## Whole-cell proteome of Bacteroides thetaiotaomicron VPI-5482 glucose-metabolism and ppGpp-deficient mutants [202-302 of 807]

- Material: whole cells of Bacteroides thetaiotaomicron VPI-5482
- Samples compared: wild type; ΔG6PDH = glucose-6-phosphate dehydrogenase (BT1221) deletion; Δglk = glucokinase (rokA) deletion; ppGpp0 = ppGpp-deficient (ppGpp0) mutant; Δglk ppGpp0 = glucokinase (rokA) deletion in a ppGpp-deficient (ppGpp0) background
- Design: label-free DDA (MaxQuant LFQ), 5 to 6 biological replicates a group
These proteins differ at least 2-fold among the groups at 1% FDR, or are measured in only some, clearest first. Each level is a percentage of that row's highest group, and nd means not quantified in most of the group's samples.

- BT_1799, Putative vitamin B12 receptor | wild type = 100, ΔG6PDH = 24, Δglk = 57, ppGpp0 = 83, Δglk ppGpp0 = 80
- BT_3784, Putative alpha-1,2-mannosidase | wild type = 48, ΔG6PDH = 20, Δglk = 90, ppGpp0 = 48, Δglk ppGpp0 = 100
- BT_0157, DUF4251 domain-containing protein | wild type = 15, ΔG6PDH = 98, Δglk = 100, ppGpp0 = 30, Δglk ppGpp0 = 75
- BT_1037, Concanavalin A-like lectin/glucanase | wild type = 59, ΔG6PDH = 13, Δglk = 62, ppGpp0 = 64, Δglk ppGpp0 = 100
- BT_0998, Two-component system sensor histidine kinase | wild type = 9, ΔG6PDH = 22, Δglk = 100, ppGpp0 = 8, Δglk ppGpp0 = 94
- BT_3115, Putative proline dehydrogenase/delta-1-pyrroline-5-carboxylate dehydraogenase | wild type = 26, ΔG6PDH = 15, Δglk = 100, ppGpp0 = 8, Δglk ppGpp0 = 59
- BT_1924, Putative metal-dependent hydrolase | wild type = 25, ΔG6PDH = 85, Δglk = 100, ppGpp0 = 26, Δglk ppGpp0 = 62
- BT_1636, Arylsulfatase | wild type = 22, ΔG6PDH = 13, Δglk = 100, ppGpp0 = 13, Δglk ppGpp0 = 89
- BT_0645, OMP_b-brl domain-containing protein | wild type = 79, ΔG6PDH = 27, Δglk = 26, ppGpp0 = 100, Δglk ppGpp0 = 29
- BT_0654, Two-component sensor histidine kinase | wild type = 21, ΔG6PDH = 100, Δglk = 58, ppGpp0 = 28, Δglk ppGpp0 = 46
- BT_1659, Fructose-bisphosphate aldolase class I | wild type = 25, ΔG6PDH = 100, Δglk = 90, ppGpp0 = 28, Δglk ppGpp0 = 49
- clpB, Chaperone protein ClpB | wild type = 19, ΔG6PDH = 100, Δglk = 85, ppGpp0 = 27, Δglk ppGpp0 = 42
- BT_1535, ABC transporter ATP-binding protein | wild type = 27, ΔG6PDH = 48, Δglk = 84, ppGpp0 = 68, Δglk ppGpp0 = 100
- BT_2751, Neuramindase-like protein | wild type = 11, ΔG6PDH = 15, Δglk = 76, ppGpp0 = 16, Δglk ppGpp0 = 100
- BT_1287, DUF4840 domain-containing protein | wild type = 18, ΔG6PDH = 34, Δglk = 100, ppGpp0 = 86, Δglk ppGpp0 = 95
- BT_2690, Histidine ammonia-lyase (EC 4.3.1.3) | wild type = 53, ΔG6PDH = 15, Δglk = 100, ppGpp0 = 27, Δglk ppGpp0 = 59
- BT_4214, Hydrolase of the alpha/beta superfamily | wild type = 29, ΔG6PDH = 100, Δglk = 88, ppGpp0 = 23, Δglk ppGpp0 = 56
- BT_0685, Putative Na+/H+ exchanger | wild type = 28, ΔG6PDH = 100, Δglk = 55, ppGpp0 = 23, Δglk ppGpp0 = 51
- BT_2438, OMP_b-brl domain-containing protein | wild type = 17, ΔG6PDH = 100, Δglk = 99, ppGpp0 = 23, Δglk ppGpp0 = 49
- BT_2040, Putative outer membrane efflux protein | wild type = 30, ΔG6PDH = 100, Δglk = 93, ppGpp0 = 26, Δglk ppGpp0 = 47
- recX, Regulatory protein RecX | wild type = 24, ΔG6PDH = 49, Δglk = 100, ppGpp0 = 23, Δglk ppGpp0 = 71
- BT_3908, AAA_5 domain-containing protein | wild type = 96, ΔG6PDH = 18, Δglk = 51, ppGpp0 = 100, Δglk ppGpp0 = 48
- BT_1917, Propionyl-CoA carboxylase beta chain | wild type = 85, ΔG6PDH = 64, Δglk = 36, ppGpp0 = 100, Δglk ppGpp0 = 25
- BT_2782, Long-chain-fatty-acid--CoA ligase | wild type = 45, ΔG6PDH = 24, Δglk = 74, ppGpp0 = 57, Δglk ppGpp0 = 100
- BT_0187, Possible Pirin family protein | wild type = 20, ΔG6PDH = 100, Δglk = 80, ppGpp0 = 38, Δglk ppGpp0 = 65
- BT_0186, Thiol:disulfide interchange protein dsbD | wild type = 36, ΔG6PDH = 100, Δglk = 91, ppGpp0 = 35, Δglk ppGpp0 = 66
- BT_0988, Magnesium-transporting ATPase, P-type 1 (EC 7.2.2.14) (Mg(2+) transport ATPase, P-type 1) | wild type = 100, ΔG6PDH = 55, Δglk = 19, ppGpp0 = 74, Δglk ppGpp0 = 10
- BT_1530, Putative outer membrane protein OprM | wild type = 30, ΔG6PDH = 47, Δglk = 86, ppGpp0 = 41, Δglk ppGpp0 = 100
- BT_0313, Flavodoxin | wild type = 19, ΔG6PDH = 100, Δglk = 74, ppGpp0 = 18, Δglk ppGpp0 = 28
- panC, Pantothenate synthetase | wild type = 70, ΔG6PDH = 40, Δglk = 30, ppGpp0 = 100, Δglk ppGpp0 = 38
- BT_1939, Putative outer membrane receptor | wild type = 100, ΔG6PDH = 29, Δglk = 38, ppGpp0 = 87, Δglk ppGpp0 = 49
- BT_1937, OMP_b-brl_3 domain-containing protein | wild type = 100, ΔG6PDH = 16, Δglk = 36, ppGpp0 = 97, Δglk ppGpp0 = 42
- BT_1198, LemA protein | wild type = 95, ΔG6PDH = 23, Δglk = 41, ppGpp0 = 100, Δglk ppGpp0 = 51
- BT_4241, beta-galactosidase (EC 3.2.1.23) (Lactase) | wild type = 59, ΔG6PDH = 17, Δglk = 100, ppGpp0 = 65, Δglk ppGpp0 = 100
- BT_4040, Putative galactose oxidase | wild type = 12, ΔG6PDH = nd, Δglk = 29, ppGpp0 = 100, Δglk ppGpp0 = 71
- BT_0679, Cation efflux system protein czcB | wild type = 100, ΔG6PDH = 75, Δglk = 35, ppGpp0 = 74, Δglk ppGpp0 = 21
- mnmA1, tRNA-specific 2-thiouridylase MnmA 1 | wild type = 100, ΔG6PDH = 74, Δglk = 5, ppGpp0 = 82, Δglk ppGpp0 = 12
- BT_4754, Cytosine-specific methyltransferase (EC 2.1.1.37) | wild type = 11, ΔG6PDH = nd, Δglk = 28, ppGpp0 = 21, Δglk ppGpp0 = 100
- BT_4194, Putative integral membrane protein | wild type = 85, ΔG6PDH = 18, Δglk = 75, ppGpp0 = 77, Δglk ppGpp0 = 100
- BT_4698, DUF488 family protein | wild type = 24, ΔG6PDH = 100, Δglk = 91, ppGpp0 = 25, Δglk ppGpp0 = 59
- BT_3340, Beta-galactosidase (EC 3.2.1.23) (Lactase) | wild type = 48, ΔG6PDH = 33, Δglk = 78, ppGpp0 = 37, Δglk ppGpp0 = 100
- BT_3310, SusC homolog | wild type = 71, ΔG6PDH = 28, Δglk = 39, ppGpp0 = 100, Δglk ppGpp0 = 52
- BT_1532, ABC transporter permease | wild type = 29, ΔG6PDH = 49, Δglk = 67, ppGpp0 = 50, Δglk ppGpp0 = 100
- BT_0370, Galactokinase | wild type = 75, ΔG6PDH = 31, Δglk = 77, ppGpp0 = 93, Δglk ppGpp0 = 100
- BT_0227, OMP_b-brl domain-containing protein | wild type = 96, ΔG6PDH = 25, Δglk = 28, ppGpp0 = 100, Δglk ppGpp0 = 29
- BT_1038, Putative secreted endoglycosidase | wild type = 58, ΔG6PDH = 18, Δglk = 65, ppGpp0 = 56, Δglk ppGpp0 = 100
- BT_0694, ABC transporter, ATP-binding protein | wild type = 100, ΔG6PDH = 31, Δglk = 45, ppGpp0 = 62, Δglk ppGpp0 = 31
- BT_2806, SusD homolog | wild type = 11, ΔG6PDH = nd, Δglk = 53, ppGpp0 = 11, Δglk ppGpp0 = 100
- BT_0557, carbamoyl-phosphate synthase (glutamine-hydrolyzing) (EC 6.3.5.5) (Carbamoyl-phosphate synthetase ammonia chain) | wild type = 34, ΔG6PDH = 100, Δglk = 32, ppGpp0 = 32, Δglk ppGpp0 = 33
- BT_2046, Putative cardiolipin synthetase | wild type = 20, ΔG6PDH = 92, Δglk = 100, ppGpp0 = 27, Δglk ppGpp0 = 53
- BT_2251, Putative membrane fusion protein | wild type = 100, ΔG6PDH = 30, Δglk = 47, ppGpp0 = 88, Δglk ppGpp0 = 57
- BT_1533, Putative ABC transporter permease component | wild type = 30, ΔG6PDH = 52, Δglk = 72, ppGpp0 = 56, Δglk ppGpp0 = 100
- BT_0678, Cation efflux system protein czcC | wild type = 100, ΔG6PDH = 67, Δglk = 29, ppGpp0 = 72, Δglk ppGpp0 = 10
- BT_1859, 3-isopropylmalate dehydratase (EC 4.2.1.33) | wild type = 57, ΔG6PDH = 52, Δglk = 26, ppGpp0 = 100, Δglk ppGpp0 = 38
- BT_3529, Aldose 1-epimerase (EC 5.1.3.3) | wild type = 71, ΔG6PDH = 19, Δglk = 100, ppGpp0 = 49, Δglk ppGpp0 = 52
- BT_2569, RNA polymerase ECF-type sigma factor | wild type = 15, ΔG6PDH = 44, Δglk = 63, ppGpp0 = 100, Δglk ppGpp0 = 86
- BT_0458, Beta-mannosidase | wild type = 37, ΔG6PDH = 21, Δglk = 77, ppGpp0 = 33, Δglk ppGpp0 = 100
- BT_3155, Glycoside hydrolase family 95 | wild type = 19, ΔG6PDH = nd, Δglk = 76, ppGpp0 = 33, Δglk ppGpp0 = 100
- BT_1675, Conserved protein, with a conserved TPR domain | wild type = 28, ΔG6PDH = 85, Δglk = 100, ppGpp0 = 36, Δglk ppGpp0 = 77
- BT_2807, Glycoside hydrolase, family 35 | wild type = 17, ΔG6PDH = nd, Δglk = 92, ppGpp0 = 21, Δglk ppGpp0 = 100
- BT_0586, Lipoprotein | wild type = 22, ΔG6PDH = 52, Δglk = 29, ppGpp0 = 100, Δglk ppGpp0 = 28
- BT_4247, SusC homolog | wild type = 43, ΔG6PDH = 14, Δglk = 100, ppGpp0 = 33, Δglk ppGpp0 = 72
- BT_1792, Putative cell surface protein | wild type = 22, ΔG6PDH = 60, Δglk = 100, ppGpp0 = 14, Δglk ppGpp0 = 40
- BT_0418, Outer membrane porin F | wild type = 100, ΔG6PDH = 25, Δglk = 44, ppGpp0 = 93, Δglk ppGpp0 = 56
- BT_2630, Endo/exonuclease/phosphatase domain-containing protein | wild type = 38, ΔG6PDH = 21, Δglk = 87, ppGpp0 = 38, Δglk ppGpp0 = 100
- eno, Enolase | wild type = 35, ΔG6PDH = 100, Δglk = 76, ppGpp0 = 35, Δglk ppGpp0 = 64
- BT_2749, Putative membrane-associated HD superfamily hydrolase | wild type = 38, ΔG6PDH = 100, Δglk = 56, ppGpp0 = 33, Δglk ppGpp0 = 40
- BT_0555, Amidophosphoribosyltransferase | wild type = 31, ΔG6PDH = 100, Δglk = 36, ppGpp0 = 29, Δglk ppGpp0 = 31
- BT_4693, Cation efflux system protein | wild type = 100, ΔG6PDH = 88, Δglk = 16, ppGpp0 = 90, Δglk ppGpp0 = nd
- BT_3689, LPG_synthase_C domain-containing protein | wild type = 39, ΔG6PDH = 100, Δglk = 66, ppGpp0 = 38, Δglk ppGpp0 = 47
- BT_0785a, Integrase | wild type = 11, ΔG6PDH = 53, Δglk = 100, ppGpp0 = 23, Δglk ppGpp0 = 37
- BT_2834, Peptidyl-dipeptidase | wild type = 40, ΔG6PDH = 45, Δglk = 94, ppGpp0 = 34, Δglk ppGpp0 = 100
- BT_3470, Putative dehydrogenase | wild type = 66, ΔG6PDH = 29, Δglk = 73, ppGpp0 = 64, Δglk ppGpp0 = 100
- BT_1494, Fer4_19 domain-containing protein | wild type = 20, ΔG6PDH = 96, Δglk = 100, ppGpp0 = 32, Δglk ppGpp0 = 68
- leuA, 2-isopropylmalate synthase (EC 2.3.3.13) (Alpha-IPM synthase) (Alpha-isopropylmalate synthase) | wild type = 59, ΔG6PDH = 52, Δglk = 32, ppGpp0 = 100, Δglk ppGpp0 = 45
- BT_1979, Meso-diaminopimelate D-dehydrogenase (DAPDH) (Meso-DAP dehydrogenase) (EC 1.4.1.16) | wild type = 31, ΔG6PDH = 100, Δglk = 45, ppGpp0 = 36, Δglk ppGpp0 = 31
- BT_2081, PCMD domain-containing protein | wild type = 31, ΔG6PDH = 74, Δglk = 100, ppGpp0 = 36, Δglk ppGpp0 = 64
- BT_3080, Cysteine synthase (EC 2.5.1.47) | wild type = 100, ΔG6PDH = 80, Δglk = 12, ppGpp0 = 90, Δglk ppGpp0 = 11
- BT_0757, Beta-galactosidase | wild type = 31, ΔG6PDH = 14, Δglk = 100, ppGpp0 = 17, Δglk ppGpp0 = 77
- BT_0677, Thioredoxin (TRX) | wild type = 28, ΔG6PDH = 100, Δglk = 84, ppGpp0 = 24, Δglk ppGpp0 = 48
- BT_3467, Putatuve glycosylhydrolase | wild type = 21, ΔG6PDH = nd, Δglk = 80, ppGpp0 = 16, Δglk ppGpp0 = 100
- BT_3774, Alpha-mannosidase | wild type = 39, ΔG6PDH = 16, Δglk = 90, ppGpp0 = 32, Δglk ppGpp0 = 100
- BT_4252, Glycosyl hydrolase family 109 protein 2 | wild type = 39, ΔG6PDH = 16, Δglk = 62, ppGpp0 = 56, Δglk ppGpp0 = 100
- BT_2074, Acetohydroxy-acid isomeroreductase | wild type = 85, ΔG6PDH = 62, Δglk = 41, ppGpp0 = 100, Δglk ppGpp0 = 39
- BT_1915, Biotin carboxylase (EC 6.3.4.14) (Acetyl-coenzyme A carboxylase biotin carboxylase subunit A) | wild type = 82, ΔG6PDH = 67, Δglk = 38, ppGpp0 = 100, Δglk ppGpp0 = 27
- BT_3346, Putative outer membrane protein, probably involved in nutrient binding | wild type = 3, ΔG6PDH = nd, Δglk = 35, ppGpp0 = nd, Δglk ppGpp0 = 100
- carA, Carbamoyl-phosphate synthase small chain (EC 6.3.5.5) (Carbamoyl-phosphate synthetase glutamine chain) | wild type = 29, ΔG6PDH = 100, Δglk = 32, ppGpp0 = 30, Δglk ppGpp0 = 28
- BT_4600, AAA-ATPase_like domain-containing protein | wild type = 35, ΔG6PDH = 100, Δglk = 81, ppGpp0 = 37, Δglk ppGpp0 = 68
- BT_2760, Corrinoid adenosyltransferase | wild type = 22, ΔG6PDH = 100, Δglk = 68, ppGpp0 = 28, Δglk ppGpp0 = 37
- BT_4373, Putative lipoprotein | wild type = 37, ΔG6PDH = 100, Δglk = 93, ppGpp0 = 33, Δglk ppGpp0 = 65
- BT_0219, Thioredoxin C-2 | wild type = 16, ΔG6PDH = 96, Δglk = 100, ppGpp0 = 20, Δglk ppGpp0 = 42
- BT_0695, ABC transporter, permease protein | wild type = 100, ΔG6PDH = 24, Δglk = 32, ppGpp0 = 56, Δglk ppGpp0 = 23
- BT_3734, Oxidoreductase | wild type = 29, ΔG6PDH = 100, Δglk = 87, ppGpp0 = 22, Δglk ppGpp0 = 39
- BT_4457, LUD_dom domain-containing protein | wild type = 32, ΔG6PDH = 100, Δglk = 95, ppGpp0 = 30, Δglk ppGpp0 = 42
- BT_0249, 5-methyltetrahydrofolate--homocysteine methyltransferase or methionine synthase | wild type = 29, ΔG6PDH = 78, Δglk = 100, ppGpp0 = 26, Δglk ppGpp0 = 82
- gdhA, Glutamate dehydrogenase | wild type = 87, ΔG6PDH = 100, Δglk = 33, ppGpp0 = 82, Δglk ppGpp0 = 30
- pfkA2, ATP-dependent 6-phosphofructokinase 2 | wild type = 69, ΔG6PDH = 53, Δglk = 33, ppGpp0 = 100, Δglk ppGpp0 = 43
- nfo, Probable endonuclease 4 | wild type = 28, ΔG6PDH = 100, Δglk = 88, ppGpp0 = 30, Δglk ppGpp0 = 55
- BT_0350, Xylulose kinase (Xylulokinase) | wild type = 100, ΔG6PDH = 26, Δglk = 88, ppGpp0 = 94, Δglk ppGpp0 = 90
- BT_1696, Oxaloacetate decarboxylase beta chain | wild type = 49, ΔG6PDH = 31, Δglk = 75, ppGpp0 = 58, Δglk ppGpp0 = 100
- BT_2261, Lipid-binding hydrolase | wild type = 100, ΔG6PDH = nd, Δglk = 24, ppGpp0 = 62, Δglk ppGpp0 = nd